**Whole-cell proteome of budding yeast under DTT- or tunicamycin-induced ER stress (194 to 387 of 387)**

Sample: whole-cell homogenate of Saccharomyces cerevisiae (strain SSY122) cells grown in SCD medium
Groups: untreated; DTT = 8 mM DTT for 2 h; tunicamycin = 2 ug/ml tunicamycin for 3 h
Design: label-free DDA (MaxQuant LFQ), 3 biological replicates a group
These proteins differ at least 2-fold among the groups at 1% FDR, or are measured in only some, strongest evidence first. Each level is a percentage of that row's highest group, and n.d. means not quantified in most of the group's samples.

| Gene name | Description | untreated | DTT | tunicamycin |
| --- | --- | --- | --- | --- |
| CSG2 | Mannosyl phosphorylinositol ceramide synthase regulatory protein CSG2 | 24 | 100 | 72 |
| CAR2 | Ornithine aminotransferase | 34 | 100 | 99 |
| YOS9 | Protein OS-9 homolog | 27 | 87 | 100 |
| TSA1 | Peroxiredoxin TSA1 | 31 | 76 | 100 |
| SUB1 | RNA polymerase II transcriptional coactivator SUB1 | 34 | 67 | 100 |
| GOR1 | Glyoxylate reductase 1 | 32 | 60 | 100 |
| COQ3 | Ubiquinone biosynthesis O-methyltransferase, mitochondrial | 33 | 100 | 94 |
| ALG12 | Dol-P-Man:Man(7)GlcNAc(2)-PP-Dol alpha-1,6-mannosyltransferase | 40 | 78 | 100 |
| ATG42 | Vacuolar serine-type carboxypeptidase ATG42 | 41 | 60 | 100 |
| YBR242W | 5'-deoxynucleotidase YBR242W | 100 | 28 | 59 |
| RPL34A/RPL34B | Large ribosomal subunit protein eL34A | 100 | 34 | 58 |
| DCS1 | m7GpppX diphosphatase | 38 | 97 | 100 |
| ERV29 | ER-derived vesicles protein ERV29 | 35 | 90 | 100 |
| TRZ1 | Ribonuclease Z | 100 | 55 | 26 |
| HXT3 | Low-affinity glucose transporter HXT3 | 100 | 52 | 35 |
| HXT4 | Low-affinity glucose transporter HXT4 | 100 | 31 | 31 |
| IML2 | Inclusion body clearance protein IML2 | 40 | 53 | 100 |
| TIM9 | Mitochondrial import inner membrane translocase subunit TIM9 | 100 | 35 | 93 |
| FMP46 | Putative redox protein FMP46, mitochondrial | 35 | 50 | 100 |
| HFD1 | Fatty aldehyde dehydrogenase HFD1 | 38 | 62 | 100 |
| CCW14 | Covalently-linked cell wall protein 14 | 58 | 33 | 100 |
| AAD16 | Putative aryl-alcohol dehydrogenase AAD16 | n.d. | 25 | 100 |
| HSP78 | Heat shock protein 78, mitochondrial | 45 | 90 | 100 |
| TY1B-PR1 | Transposon Ty1-PR1 Gag-Pol polyprotein | 90 | 100 | 43 |
| GPD1 | Glycerol-3-phosphate dehydrogenase [NAD(+)] 1 | 37 | 81 | 100 |
| NOG1 | Nucleolar GTP-binding protein 1 | 100 | 46 | 44 |
| TIM13 | Mitochondrial import inner membrane translocase subunit TIM13 | 83 | 37 | 100 |
| BGL2 | Glucan 1,3-beta-glucosidase | 35 | 92 | 100 |
| PIC2 | Mitochondrial phosphate carrier protein 2 | 37 | 27 | 100 |
| AAH1 | Adenine deaminase | 100 | 54 | 42 |
| REI1 | Cytoplasmic 60S subunit biogenesis factor REI1 | 100 | 50 | 37 |
| RPS11B/RPS11A | Small ribosomal subunit protein uS17B | 100 | 44 | 51 |
| YGL039W | Putative uncharacterized oxidoreductase YGL039W | 36 | 100 | 50 |
| HSP82 | ATP-dependent molecular chaperone HSP82 | 46 | 100 | 83 |
| USA1 | U1 SNP1-associating protein 1 | 37 | 100 | 95 |
| SNA3 | Protein SNA3 | 27 | 100 | 42 |
| ACB1 | Acyl-CoA-binding protein | 39 | 95 | 100 |
| YPR1 | Aldehyde reductase YPR1 | 46 | 100 | 74 |
| RER2 | Dehydrodolichyl diphosphate synthase complex subunit RER2 | 38 | 78 | 100 |
| SAM3 | S-adenosylmethionine permease SAM3 | 100 | 37 | 62 |
| SAP185 | SIT4-associating protein SAP185 | 100 | 71 | 31 |
| COX4 | Cytochrome c oxidase subunit 4, mitochondrial | 88 | 41 | 100 |
| RPL36B | Large ribosomal subunit protein eL36B | 100 | 42 | 67 |
| DFG5 | Mannan endo-1,6-alpha-mannosidase DFG5 | 30 | 50 | 100 |
| SDH1 | Succinate dehydrogenase [ubiquinone] flavoprotein subunit, mitochondrial | 65 | 45 | 100 |
| SEC6 | Exocyst complex component SEC6 | 35 | 100 | 84 |
| NDI1 | Rotenone-insensitive NADH-ubiquinone oxidoreductase, mitochondrial | 59 | 45 | 100 |
| CLP1 | mRNA cleavage and polyadenylation factor CLP1 | 39 | 92 | 100 |
| YNL115C | Uncharacterized vacuolar membrane protein YNL115C | 38 | 64 | 100 |
| PRC1 | Carboxypeptidase Y | 35 | 73 | 100 |
| LAM6 | Membrane-anchored lipid-binding protein LAM6 | 35 | 100 | 96 |
| YGP1 | Protein YGP1 | 36 | 100 | 70 |
| BFR1 | Nuclear segregation protein BFR1 | 39 | 59 | 100 |
| SAE2 | DNA endonuclease SAE2 | 100 | 37 | 55 |
| TY1B-MR1 | Transposon Ty1-MR1 Gag-Pol polyprotein | 83 | 100 | 40 |
| ERJ5 | ER-localized J domain-containing protein 5 | 41 | 69 | 100 |
| SFB2 | SED5-binding protein 2 | 42 | 86 | 100 |
| UIP3 | ULP1-interacting protein 3 | 37 | 92 | 100 |
| COA4 | Cytochrome oxidase assembly factor 4 | 100 | 32 | 65 |
| PNC1 | Nicotinamidase | 31 | 84 | 100 |
| CIR2 | Probable electron transfer flavoprotein-ubiquinone oxidoreductase, mitochondrial | 81 | 42 | 100 |
| ERP2 | Protein ERP2 | 33 | 100 | 71 |
| EMA19 | Efficient mitochondria targeting-associated protein 19 | 43 | 48 | 100 |
| MRD1 | Multiple RNA-binding domain-containing protein 1 | 100 | 53 | 41 |
| DPB2 | DNA polymerase epsilon subunit B | 31 | 100 | 52 |
| HEM1 | 5-aminolevulinate synthase, mitochondrial | 100 | 89 | 36 |
| HCA4 | ATP-dependent RNA helicase HCA4 | 100 | 57 | 47 |
| TES1 | Peroxisomal acyl-coenzyme A thioester hydrolase 1 | 39 | 51 | 100 |
| SSA1 | Heat shock protein SSA1 | 45 | 100 | 89 |
| PXR1 | Protein PXR1 | 100 | 42 | 38 |
| FBP26 | Fructose-2,6-bisphosphatase | 43 | 84 | 100 |
| YDR476C | Uncharacterized protein YDR476C | 40 | 91 | 100 |
| RDL1 | Thiosulfate:glutathione sulfurtransferase | 44 | 86 | 100 |
| TOH1 | Probable circularly permuted 1,3-beta-glucanase YJL171C | 35 | 56 | 100 |
| UBP10 | Ubiquitin carboxyl-terminal hydrolase 10 | 100 | 52 | 35 |
| RSE1 | Pre-mRNA-splicing factor RSE1 | 38 | 100 | 61 |
| CCP1 | Cytochrome c peroxidase, mitochondrial | 46 | 56 | 100 |
| XKS1 | Xylulose kinase | 36 | 84 | 100 |
| GLT1 | Glutamate synthase [NADH] | 100 | 50 | 64 |
| YPS3 | Aspartic proteinase yapsin-3 | n.d. | 38 | 100 |
| EMP46 | Protein EMP46 | n.d. | 39 | 100 |
| RPL16A | Large ribosomal subunit protein uL13A | 100 | 44 | 64 |
| ARG3 | Ornithine carbamoyltransferase | 100 | 56 | 43 |
| PEP8 | Carboxypeptidase Y-deficient protein 8 | 43 | 67 | 100 |
| GCY1 | Glycerol 2-dehydrogenase (NADP(+)) | 45 | 93 | 100 |
| RPL16B | Large ribosomal subunit protein uL13B | 100 | 45 | 70 |
| ARO9 | Aromatic amino acid aminotransferase 2 | 41 | 72 | 100 |
| PDR5 | Pleiotropic ABC efflux transporter of multiple drugs | 52 | 100 | 47 |
| DLD1 | D-lactate dehydrogenase [cytochrome] 1, mitochondrial | 47 | 54 | 100 |
| YNL320W | Uncharacterized membrane protein YNL320W | 38 | 86 | 100 |
| RPL15A | Large ribosomal subunit protein eL15A | 100 | 46 | 65 |
| TAT1 | Valine/tyrosine/tryptophan amino-acid permease 1 | 100 | 51 | 47 |
| RPL24A | Large ribosomal subunit protein eL24A | 100 | 39 | 38 |
| YKL091C | CRAL-TRIO domain-containing protein YKL091C | 40 | 88 | 100 |
| FDC1 | Ferulic acid decarboxylase 1 | 49 | 100 | 86 |
| RLP24 | Ribosome biogenesis protein RLP24 | 100 | 40 | 57 |
| GAP1 | General amino-acid permease GAP1 | 100 | 44 | 45 |
| UBP15 | Ubiquitin carboxyl-terminal hydrolase 15 | 40 | 98 | 100 |
| HEM13 | Oxygen-dependent coproporphyrinogen-III oxidase | 37 | 100 | 46 |
| TY2B-OR2 | Transposon Ty2-OR2 Gag-Pol polyprotein | n.d. | 100 | 39 |
| COR1 | Cytochrome b-c1 complex subunit 1, mitochondrial | 82 | 50 | 100 |
| TSC10 | 3-ketodihydrosphingosine reductase TSC10 | 100 | 49 | 33 |
| BNA3 | Probable kynurenine--oxoglutarate transaminase BNA3 | 48 | 57 | 100 |
| ACO2 | Homocitrate dehydratase, mitochondrial | 100 | 46 | 57 |
| RPL37B | Large ribosomal subunit protein eL37B | 100 | 46 | 62 |
| FLC2 | Flavin carrier protein 2 | 41 | 53 | 100 |
| COS7 | Protein COS7 | n.d. | 100 | 42 |
| RAS1 | Ras-like protein 1 | 100 | 75 | 43 |
| PEX30 | Peroxisomal membrane protein PEX30 | 35 | 70 | 100 |
| SEC9 | Protein transport protein SEC9 | 36 | 100 | 45 |
| DUS1 | tRNA-dihydrouridine(16/17) synthase [NAD(P)(+)] | 100 | 65 | 40 |
| TIM10 | Mitochondrial import inner membrane translocase subunit TIM10 | 100 | 43 | 83 |
| ODC1 | Mitochondrial 2-oxodicarboxylate carrier 1 | 37 | n.d. | 100 |
| FRD1 | Fumarate reductase 1 | 45 | 100 | 65 |
| ATG8 | Autophagy-related protein 8 | n.d. | 37 | 100 |
| UTP14 | U3 small nucleolar RNA-associated protein 14 | 100 | 69 | 48 |
| GPI16 | GPI transamidase component GPI16 | 45 | 67 | 100 |
| MET14 | Adenylyl-sulfate kinase | 34 | 70 | 100 |
| ARX1 | Probable metalloprotease ARX1 | 100 | 60 | 48 |
| MCM7 | DNA replication licensing factor MCM7 | 100 | 55 | 38 |
| RPL42B/RPL42A | Large ribosomal subunit protein eL42B | 100 | 45 | 68 |
| COX6 | Cytochrome c oxidase subunit 6, mitochondrial | 99 | 47 | 100 |
| IGO1 | mRNA stability protein IGO1 | 37 | 73 | 100 |
| RPS6B/RPS6A | Small ribosomal subunit protein eS6B | 100 | 50 | 57 |
| ADD66 | Proteasome assembly chaperone 2 | 38 | 100 | 67 |
| SHQ1 | Protein SHQ1 | 100 | 82 | 37 |
| FPR2 | Peptidyl-prolyl cis-trans isomerase FPR2 | 48 | 75 | 100 |
| ABF2 | ARS-binding factor 2, mitochondrial | 40 | 52 | 100 |
| BNA5 | Kynureninase | 42 | 82 | 100 |
| CYC1 | Cytochrome c isoform 1 | 100 | 41 | 80 |
| RPL6B | Large ribosomal subunit protein eL6B | 100 | 48 | 68 |
| DHR2 | Probable ATP-dependent RNA helicase DHR2 | 100 | 57 | 38 |
| RPS17B/RPS17A | Small ribosomal subunit protein eS17B | 100 | 50 | 61 |
| ARE2 | Sterol O-acyltransferase 2 | 48 | 76 | 100 |
| RPS20 | Small ribosomal subunit protein uS10 | 100 | 48 | 64 |
| RPS15 | Small ribosomal subunit protein uS19 | 100 | 47 | 60 |
| RPL30 | Large ribosomal subunit protein eL30 | 100 | 49 | 68 |
| YNK1 | Nucleoside diphosphate kinase | 47 | 71 | 100 |
| OSW7 | Outer spore wall protein 7 | 38 | 68 | 100 |
| SGD1 | Suppressor of glycerol defect protein 1 | 100 | 63 | 42 |
| GRE2 | NADPH-dependent methylglyoxal reductase GRE2 | 45 | 100 | 77 |
| LIP5 | Lipoyl synthase, mitochondrial | 100 | 45 | 84 |
| HNT1 | Adenosine 5'-monophosphoramidase HNT1 | 100 | 71 | 46 |
| NRP1 | Putative RNA-binding protein involved in heterochromatin assembly | 100 | 53 | 38 |
| YAK1 | Dual specificity protein kinase YAK1 | 39 | 96 | 100 |
| ATO3 | Ammonia transport outward protein 3 | 100 | 67 | 39 |
| ECM1 | Shuttling pre-60S factor ECM1 | 100 | 65 | 47 |
| TMA16 | Translation machinery-associated protein 16 | 100 | 59 | 38 |
| YPD1 | Phosphorelay intermediate protein YPD1 | 48 | 100 | 97 |
| OSH6 | Oxysterol-binding protein homolog 6 | 48 | 77 | 100 |
| KIN1 | Serine/threonine protein kinase KIN1 | 45 | 90 | 100 |
| LSB1 | LAS seventeen-binding protein 1 | 53 | 100 | 42 |
| BAT2 | Branched-chain-amino-acid aminotransferase, cytosolic | 44 | 100 | 69 |
| SEC12 | Guanine nucleotide-exchange factor SEC12 | 44 | 87 | 100 |
| LYS20 | Homocitrate synthase, cytosolic isozyme | 100 | 97 | 48 |
| GYP1 | GTPase-activating protein GYP1 | 41 | 100 | 63 |
| RPL32 | Large ribosomal subunit protein eL32 | 100 | 49 | 69 |
| FCF1 | rRNA-processing protein FCF1 | 100 | 73 | 42 |
| DUR1,2 | Urea amidolyase | 60 | 49 | 100 |
| GPC1 | Glycerophosphocholine acyltransferase 1 | 41 | 85 | 100 |
| APT2 | Adenine phosphoribosyltransferase 2 | 100 | 67 | 48 |
| HPT1 | Hypoxanthine-guanine phosphoribosyltransferase | 100 | 65 | 50 |
| KRE9 | Cell wall synthesis protein KRE9 | 50 | 100 | 56 |
| VTS1 | RNA-binding protein VTS1 | 100 | 70 | 43 |
| NBA1 | Protein NBA1 | 100 | 78 | 43 |
| RPL26B | Large ribosomal subunit protein uL24B | 100 | 47 | 75 |
| QCR7 | Cytochrome b-c1 complex subunit 7, mitochondrial | 100 | 49 | 99 |
| SDH8 | Succinate dehydrogenase assembly factor 4, mitochondrial | 43 | 54 | 100 |
| TMT1 | Trans-aconitate 3-methyltransferase | 45 | 100 | 94 |
| ECM31 | 3-methyl-2-oxobutanoate hydroxymethyltransferase | 45 | 75 | 100 |
| MDR1 | GTPase-activating protein GYP2 | 44 | 94 | 100 |
| ROT1 | Protein ROT1 | 44 | 70 | 100 |
| RPL10 | Large ribosomal subunit protein uL16 | 100 | 49 | 63 |
| YCR087C-A | UPF0743 protein YCR087C-A | 100 | 65 | 50 |
| NBR9 | Endonuclease NBR9 | 100 | 49 | 67 |
| RPL24B | Large ribosomal subunit protein eL24B | 100 | 48 | 58 |
| BUD22 | Bud site selection protein 22 | 100 | 61 | 50 |
| COQ4 | Ubiquinone biosynthesis protein COQ4, mitochondrial | 44 | 76 | 100 |
| BMT6 | 25S rRNA (uridine(2843)-N(3))-methyltransferase | 90 | 100 | 44 |
| CWP1 | Cell wall protein CWP1 | 47 | 100 | 55 |
| PGM2 | Phosphoglucomutase 2 | 45 | 92 | 100 |
| RPL28 | Large ribosomal subunit protein uL15 | 100 | 48 | 74 |
| MRS6 | Rab proteins geranylgeranyltransferase component A | 100 | 67 | 45 |
| NOB1 | 20S-pre-rRNA D-site endonuclease NOB1 | 100 | 57 | 48 |
| MAK16 | Protein MAK16 | 100 | 52 | 50 |
| MHP1 | MAP-homologous protein 1 | 49 | 97 | 100 |
| CSC1 | Calcium permeable stress-gated cation channel 1 | 46 | 76 | 100 |
| RPL43B/RPL43A | Large ribosomal subunit protein eL43B | 100 | 49 | 59 |
| IOC2 | ISWI one complex protein 2 | 48 | 87 | 100 |
| SEC2 | Rab guanine nucleotide exchange factor SEC2 | 48 | 100 | 85 |
| VPS21 | Vacuolar protein sorting-associated protein 21 | 49 | 92 | 100 |
| RPL21B | Large ribosomal subunit protein eL21B | 100 | 48 | 62 |
| TOS7 | Uncharacterized membrane protein TOS7 | 50 | 100 | 76 |
| SOL1 | 6-phosphogluconolactonase-like protein 1 | 49 | 100 | 58 |